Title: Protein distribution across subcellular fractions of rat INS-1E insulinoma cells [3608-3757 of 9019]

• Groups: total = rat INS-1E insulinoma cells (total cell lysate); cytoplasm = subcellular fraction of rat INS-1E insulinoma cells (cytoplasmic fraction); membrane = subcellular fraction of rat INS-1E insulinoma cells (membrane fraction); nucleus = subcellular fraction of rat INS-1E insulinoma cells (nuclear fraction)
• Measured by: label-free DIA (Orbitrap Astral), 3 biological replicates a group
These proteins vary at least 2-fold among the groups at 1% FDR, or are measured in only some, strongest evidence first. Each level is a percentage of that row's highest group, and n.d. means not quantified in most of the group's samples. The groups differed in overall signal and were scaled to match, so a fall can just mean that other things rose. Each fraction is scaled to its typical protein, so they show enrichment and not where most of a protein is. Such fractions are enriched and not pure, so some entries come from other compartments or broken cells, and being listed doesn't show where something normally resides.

Pip5k1c (Phosphatidylinositol-4-phosphate 5-kinase type 1 gamma): total = 41, cytoplasm = 100, membrane = 15, nucleus = 14; Otud7b (ubiquitinyl hydrolase 1): total = 42, cytoplasm = 100, membrane = 9, nucleus = 7; Leng9 (Leukocyte receptor cluster member 9): total = 44, cytoplasm = 100, membrane = 13, nucleus = 15; Sf3b6 (Splicing factor 3B subunit 6): total = 38, cytoplasm = 12, membrane = 76, nucleus = 100; Armcx1 (Armadillo repeat-containing X-linked protein 1): total = 17, cytoplasm = n.d., membrane = 38, nucleus = 100; Ppp2ca (Serine/threonine-protein phosphatase 2A catalytic subunit alpha isoform): total = 74, cytoplasm = 100, membrane = 11, nucleus = 66; Abhd11 (sn-1-specific diacylglycerol lipase ABHD11): total = 80, cytoplasm = 6, membrane = 100, nucleus = 24; Gdap1l1 (Ganglioside-induced differentiation-associated protein 1-like 1): total = 49, cytoplasm = 100, membrane = 11, nucleus = 71; Ctbp2 (C-terminal-binding protein 2): total = 19, cytoplasm = 10, membrane = 28, nucleus = 100; Rhot2 (Mitochondrial Rho GTPase 2): total = 16, cytoplasm = n.d., membrane = 30, nucleus = 100; Slu7 (Pre-mRNA-splicing factor SLU7): total = 22, cytoplasm = 12, membrane = 26, nucleus = 100; Rab11fip3 (Rab11 family-interacting protein 3): total = 15, cytoplasm = 12, membrane = 19, nucleus = 100; Adarb1 (Adenosine deaminase, RNA-specific, B1): total = 22, cytoplasm = n.d., membrane = 14, nucleus = 100; Ptma (Prothymosin alpha): total = 24, cytoplasm = 100, membrane = 4, nucleus = n.d.; L3mbtl2 (Lethal(3)malignant brain tumor-like protein 2): total = 20, cytoplasm = 8, membrane = 36, nucleus = 100; Use1 (Vesicle transport protein USE1): total = 40, cytoplasm = n.d., membrane = 100, nucleus = 14; Dennd10 (DENN domain containing 10): total = 41, cytoplasm = 15, membrane = 100, nucleus = 14.
Fam107b (Family with sequence similarity 107, member B): total = 20, cytoplasm = 100, membrane = n.d., nucleus = 6; Irf6 (Interferon regulatory factor 6): total = 40, cytoplasm = 100, membrane = 5, nucleus = n.d.; Nfkb1 (Nuclear factor NF-kappa-B p105 subunit): total = 41, cytoplasm = 100, membrane = 10, nucleus = 12; Tma16 (Translation machinery-associated protein 16): total = 37, cytoplasm = 15, membrane = 68, nucleus = 100; Rmdn2 (Regulator of microtubule dynamics protein 2): total = 12, cytoplasm = n.d., membrane = 16, nucleus = 100; Tapt1 (Transmembrane anterior posterior transformation 1): total = 32, cytoplasm = n.d., membrane = 100, nucleus = 15; Atg2a (Autophagy related 2A): total = 51, cytoplasm = 100, membrane = 12, nucleus = 14; Dop1b (DOP1 leucine zipper like protein B): total = 43, cytoplasm = 100, membrane = 16, nucleus = 12; Kif18b (Kinesin-like protein KIF18B): total = 27, cytoplasm = 11, membrane = 59, nucleus = 100; Coq8b (Atypical kinase COQ8B, mitochondrial): total = 34, cytoplasm = n.d., membrane = 100, nucleus = 13; Shank1 (SH3 and multiple ankyrin repeat domains protein 1): total = 19, cytoplasm = 23, membrane = 12, nucleus = 100; Ndufs7 (NADH dehydrogenase [ubiquinone] iron-sulfur protein 7, mitochondrial): total = 14, cytoplasm = n.d., membrane = 19, nucleus = 100; Nfyc (Nuclear transcription factor Y subunit gamma): total = 24, cytoplasm = 27, membrane = 8, nucleus = 100; Anks3 (Ankyrin repeat and SAM domain-containing protein 3): total = 34, cytoplasm = 100, membrane = n.d., nucleus = 9; Zfp496 (Zinc finger protein 496): total = 8, cytoplasm = n.d., membrane = 11, nucleus = 100; Bcl2 (Apoptosis regulator Bcl-2): total = 45, cytoplasm = 9, membrane = 100, nucleus = 38; Trak2 (Trafficking kinesin-binding protein 2): total = 17, cytoplasm = 26, membrane = 11, nucleus = 100.
Hddc2 (5'-deoxynucleotidase HDDC2): total = 32, cytoplasm = 100, membrane = 6, nucleus = n.d.; Akap9 (A-kinase anchoring protein 9): total = 22, cytoplasm = 46, membrane = 14, nucleus = 100; Tuba4a (Tubulin alpha-4A chain): total = 34, cytoplasm = 100, membrane = 11, nucleus = 51; Dgat1 (O-acyltransferase): total = 28, cytoplasm = n.d., membrane = 100, nucleus = 13; Nop9 (NOP9 nucleolar protein): total = 38, cytoplasm = 10, membrane = 100, nucleus = 83; Zfp507 (Zinc finger protein 507): total = 12, cytoplasm = 16, membrane = n.d., nucleus = 100; Strn4 (Striatin 4): total = 40, cytoplasm = 100, membrane = 25, nucleus = 13; Rsrp1 (Arginine/serine-rich protein 1): total = 5, cytoplasm = n.d., membrane = n.d., nucleus = 100; Mmgt1 (ER membrane protein complex subunit 5): total = 55, cytoplasm = n.d., membrane = 100, nucleus = 15; Macroh2a1 (Core histone macro-H2A.1): total = 11, cytoplasm = 3, membrane = 7, nucleus = 100; Yeats2 (YEATS domain-containing protein 2): total = 39, cytoplasm = 9, membrane = 98, nucleus = 100; Gipc3 (GIPC PDZ domain containing family, member 3): total = 31, cytoplasm = 100, membrane = 9, nucleus = 30; Tbc1d7 (TBC1 domain family member 7): total = 38, cytoplasm = 100, membrane = 7, nucleus = 10; Fmc1 (Protein FMC1 homolog): total = 44, cytoplasm = n.d., membrane = 100, nucleus = 14; Aida (Axin interactor, dorsalization associated): total = 37, cytoplasm = 100, membrane = 10, nucleus = n.d.; Sf3a3 (Splicing factor 3a, subunit 3): total = 33, cytoplasm = 10, membrane = 34, nucleus = 100; Npat (Nuclear protein, co-activator of histone transcription): total = 12, cytoplasm = n.d., membrane = 15, nucleus = 100.
Alg11 (GDP-Man:Man(3)GlcNAc(2)-PP-Dol alpha-1,2-mannosyltransferase): total = 32, cytoplasm = n.d., membrane = 100, nucleus = 15; Taf1c (TATA box-binding protein-associated factor, RNA polymerase I, subunit C): total = 9, cytoplasm = 10, membrane = 9, nucleus = 100; Afdn (Afadin, adherens junction formation factor): total = 15, cytoplasm = 17, membrane = 17, nucleus = 100; Rtn1 (Reticulon): total = 34, cytoplasm = 8, membrane = 100, nucleus = 12; Ndufb7 (NADH dehydrogenase [ubiquinone] 1 beta subcomplex subunit 7): total = 15, cytoplasm = n.d., membrane = 17, nucleus = 100; Stmn2 (Stathmin-2): total = 35, cytoplasm = 100, membrane = 23, nucleus = 12; Fkbp11 (peptidylprolyl isomerase): total = 43, cytoplasm = n.d., membrane = 100, nucleus = 14; Bcl7c (BAF chromatin remodeling complex subunit BCL7C): total = 23, cytoplasm = 7, membrane = 27, nucleus = 100; Jrkl (JRK-like): total = 26, cytoplasm = 11, membrane = 61, nucleus = 100; Nkrf (NF-kappa-B-repressing factor): total = 14, cytoplasm = n.d., membrane = 11, nucleus = 100; Klhl11 (Kelch-like protein 11): total = 44, cytoplasm = 100, membrane = 10, nucleus = 20; Ghdc (GH3 domain containing): total = 36, cytoplasm = n.d., membrane = 100, nucleus = 15; Grb7 (Growth factor receptor-bound protein 7): total = 48, cytoplasm = 100, membrane = 25, nucleus = 14; Mbtd1 (Mbt domain containing 1): total = 39, cytoplasm = 9, membrane = 100, nucleus = 71; Trappc6a (Trafficking protein particle complex subunit 6A): total = 46, cytoplasm = 100, membrane = 26, nucleus = 6; Arhgef7 (Rho guanine nucleotide exchange factor 7): total = 38, cytoplasm = 100, membrane = 15, nucleus = 62; Txnl4b (Thioredoxin-like protein): total = 36, cytoplasm = 100, membrane = 15, nucleus = 8.
Pcdh1 (Protocadherin 1): total = 69, cytoplasm = 12, membrane = 100, nucleus = 87; Pex11b (Peroxisomal biogenesis factor 11 beta): total = 35, cytoplasm = n.d., membrane = 100, nucleus = 15; Amacr (Alpha-methylacyl-CoA racemase): total = 68, cytoplasm = 8, membrane = 100, nucleus = 16; Uqcrq (Cytochrome b-c1 complex subunit 8): total = 14, cytoplasm = n.d., membrane = 19, nucleus = 100; Zfp292 (Zinc finger protein 292): total = 14, cytoplasm = n.d., membrane = 14, nucleus = 100; Emc4 (ER membrane protein complex subunit 4): total = 46, cytoplasm = n.d., membrane = 100, nucleus = 16; Ube2q1 (E2 ubiquitin-conjugating enzyme): total = 35, cytoplasm = 100, membrane = 7, nucleus = 3; Ncapd2 (Condensin complex subunit 1): total = 38, cytoplasm = 100, membrane = 34, nucleus = 14; Mrs2 (Magnesium transporter MRS2 homolog, mitochondrial): total = 11, cytoplasm = n.d., membrane = 17, nucleus = 100; Ddhd2 (DDHD domain containing 2): total = 48, cytoplasm = 100, membrane = 27, nucleus = 10; Rpap1 (RNA polymerase II-associated protein 1): total = 45, cytoplasm = 100, membrane = 13, nucleus = 8; Zfpl (Zinc finger protein like): total = 11, cytoplasm = n.d., membrane = 12, nucleus = 100; Pja1 (RING-type E3 ubiquitin transferase): total = 25, cytoplasm = 100, membrane = 16, nucleus = 14; Slc44a1 (Choline transporter-like protein): total = 100, cytoplasm = 6, membrane = 85, nucleus = 98; Lpgat1 (Lysophosphatidylglycerol acyltransferase 1): total = 37, cytoplasm = n.d., membrane = 100, nucleus = 15; Cryz (Quinone oxidoreductase): total = 39, cytoplasm = 100, membrane = 12, nucleus = n.d.; Timm44 (Mitochondrial import inner membrane translocase subunit TIM44): total = 39, cytoplasm = n.d., membrane = 100, nucleus = 15.
Rtkn (Rhotekin): total = 56, cytoplasm = 100, membrane = 11, nucleus = 15; Ncapg (Non-SMC condensin I complex, subunit G): total = 44, cytoplasm = 100, membrane = 45, nucleus = 14; Coq5 (2-methoxy-6-polyprenyl-1,4-benzoquinol methylase, mitochondrial): total = 31, cytoplasm = n.d., membrane = 100, nucleus = 15; Ripor1 (RHO family interacting cell polarization regulator 1): total = 49, cytoplasm = 100, membrane = 8, nucleus = 8; Kdm2b (Lysine-specific demethylase 2B): total = 20, cytoplasm = 13, membrane = 36, nucleus = 100; Copg2 (Coatomer subunit gamma): total = 42, cytoplasm = 14, membrane = 100, nucleus = 15; Eloc (Elongin-C): total = 30, cytoplasm = 100, membrane = 7, nucleus = 18; Rbbp4 (RB binding protein 4, chromatin remodeling factor like 1): total = 11, cytoplasm = 7, membrane = 16, nucleus = 100; Cdca5 (Cell division cycle associated 5): total = 26, cytoplasm = 13, membrane = 85, nucleus = 100; Srp54 (Signal recognition particle subunit SRP54): total = 46, cytoplasm = 14, membrane = 100, nucleus = 17; Cxhxorf38 (RGD1565685 protein): total = 37, cytoplasm = 100, membrane = 10, nucleus = 13; Paip1 (Polyadenylate-binding protein-interacting protein 1): total = 33, cytoplasm = 100, membrane = 9, nucleus = 14; Zfp618 (Zinc finger protein 618): total = 23, cytoplasm = 12, membrane = 31, nucleus = 100; Rsrc2 (Arginine/serine-rich coiled-coil protein 2): total = 14, cytoplasm = n.d., membrane = 10, nucleus = 100; Uqcr10 (Complex III subunit 9): total = 11, cytoplasm = n.d., membrane = 11, nucleus = 100; Dctn4 (Dynactin subunit 4): total = 31, cytoplasm = 100, membrane = 13, nucleus = 33; Carmil2 (Capping protein regulator and myosin 1 linker 2): total = 37, cytoplasm = 100, membrane = 16, nucleus = 11.
Snx10 (Sorting nexin 10): total = 35, cytoplasm = 100, membrane = 5, nucleus = 4; Snx4 (Sorting nexin 4): total = 53, cytoplasm = 100, membrane = 37, nucleus = 13; Msantd3 (Myb/SANT-like DNA-binding domain-containing protein 3): total = 8, cytoplasm = n.d., membrane = 8, nucleus = 100; Bloc1s5 (Biogenesis of lysosome-related organelles complex 1 subunit 5): total = 36, cytoplasm = 100, membrane = 11, nucleus = n.d.; Dst (Dystonin): total = 19, cytoplasm = 33, membrane = 14, nucleus = 100; Zc3h6 (Zinc finger CCCH type containing 6): total = 17, cytoplasm = 23, membrane = 11, nucleus = 100; Evl (Ena/VASP-like protein): total = 31, cytoplasm = 100, membrane = 5, nucleus = 5; Abitram (Protein Abitram): total = 58, cytoplasm = 100, membrane = 30, nucleus = 11; Tmem87b (Transmembrane protein 87B): total = 40, cytoplasm = 11, membrane = 100, nucleus = 19; Nptxr (Neuronal pentraxin receptor): total = 41, cytoplasm = 8, membrane = 100, nucleus = 31; Ncam1 (Neural cell adhesion molecule 1): total = 100, cytoplasm = 10, membrane = 88, nucleus = 98; Nr2c1 (Nuclear receptor subfamily 2 group C member 1): total = 40, cytoplasm = 12, membrane = 66, nucleus = 100; Cables1 (Cdk5 and Abl enzyme substrate 1): total = 32, cytoplasm = 7, membrane = 51, nucleus = 100; Dnajc2 (DnaJ homolog subfamily C member 2): total = 61, cytoplasm = 79, membrane = 100, nucleus = 12; Tubb2a (Tubulin beta-2A chain): total = 30, cytoplasm = 100, membrane = 11, nucleus = 31; Sash1 (SAM and SH3 domain containing 1): total = 33, cytoplasm = 100, membrane = 7, nucleus = 16; Itga6 (Integrin subunit alpha 6): total = 40, cytoplasm = 7, membrane = 36, nucleus = 100.
Ubap1 (Ubiquitin-associated protein 1): total = 46, cytoplasm = 100, membrane = 9, nucleus = 11; Mug2 (Murinoglobulin 2): total = 58, cytoplasm = 5, membrane = 100, nucleus = 24; Dnase1l1 (Deoxyribonuclease-1-like 1): total = 11, cytoplasm = n.d., membrane = 15, nucleus = 100; Gng3 (Guanine nucleotide-binding protein subunit gamma): total = 84, cytoplasm = 9, membrane = 100, nucleus = 73; Cask (Calcium/calmodulin dependent serine protein kinase): total = 23, cytoplasm = 17, membrane = 11, nucleus = 100; Stk40 (Serine/threonine-protein kinase 40): total = 9, cytoplasm = 14, membrane = 11, nucleus = 100; Abi2 (Abl-interactor 2): total = 31, cytoplasm = 100, membrane = 11, nucleus = 12; Bod1l1 (Biorientation of chromosomes in cell division 1-like 1): total = 39, cytoplasm = 13, membrane = 100, nucleus = 24; Card19 (Caspase recruitment domain-containing protein 19): total = 14, cytoplasm = n.d., membrane = 16, nucleus = 100; Rgs7 (Regulator of G-protein signaling 7): total = 19, cytoplasm = 10, membrane = 17, nucleus = 100; Cog4 (Conserved oligomeric Golgi complex subunit 4): total = 57, cytoplasm = 100, membrane = 47, nucleus = 12; Sestd1 (SEC14 domain and spectrin repeat-containing protein 1): total = 50, cytoplasm = 100, membrane = 13, nucleus = 23; Oxnad1 (Oxidoreductase NAD-binding domain-containing protein 1): total = 44, cytoplasm = 13, membrane = 100, nucleus = 23; LOC120097492 (Small ribosomal subunit protein uS4): total = <1, cytoplasm = 100, membrane = 18, nucleus = n.d.; Atp13a1 (Endoplasmic reticulum transmembrane helix translocase): total = 34, cytoplasm = n.d., membrane = 100, nucleus = 16; Map6 (Microtubule-associated protein 6): total = 22, cytoplasm = 13, membrane = 44, nucleus = 100; Ktn1 (Kinectin 1): total = 34, cytoplasm = n.d., membrane = 100, nucleus = 15.
Fbxo28 (F-box protein 28): total = 13, cytoplasm = n.d., membrane = 14, nucleus = 100; Atad2b (ATPase family, AAA domain containing 2B): total = 9, cytoplasm = n.d., membrane = 7, nucleus = 100; Zfp457 (Zinc finger protein 458): total = 6, cytoplasm = n.d., membrane = n.d., nucleus = 100; Ilvbl (2-hydroxyacyl-CoA lyase 2): total = 33, cytoplasm = n.d., membrane = 100, nucleus = 16; Vps37a (Vacuolar protein sorting-associated protein 37A): total = 40, cytoplasm = 100, membrane = 10, nucleus = 17; Syt4 (Synaptotagmin-4): total = 47, cytoplasm = 11, membrane = 100, nucleus = 82; Dennd1a (DENN domain containing 1A): total = 22, cytoplasm = 40, membrane = 12, nucleus = 100; Ralgps2 (Ral GEF with PH domain and SH3 binding motif 2): total = 34, cytoplasm = 100, membrane = n.d., nucleus = 9; RGD1311745 (Similar to RIKEN cDNA 1110059G10): total = 39, cytoplasm = 100, membrane = 7, nucleus = 16; Ahcyl2 (Adenosylhomocysteinase-like 2): total = 34, cytoplasm = 100, membrane = 14, nucleus = 11; Ndc80 (Kinetochore protein NDC80): total = 35, cytoplasm = 100, membrane = 12, nucleus = 31; Rrp36 (rRNA biogenesis protein RRP36): total = 8, cytoplasm = n.d., membrane = 10, nucleus = 100; Zfp53 (Zinc finger protein 53): total = 10, cytoplasm = n.d., membrane = n.d., nucleus = 100; Fnbp4 (Formin binding protein 4): total = 22, cytoplasm = 11, membrane = 56, nucleus = 100.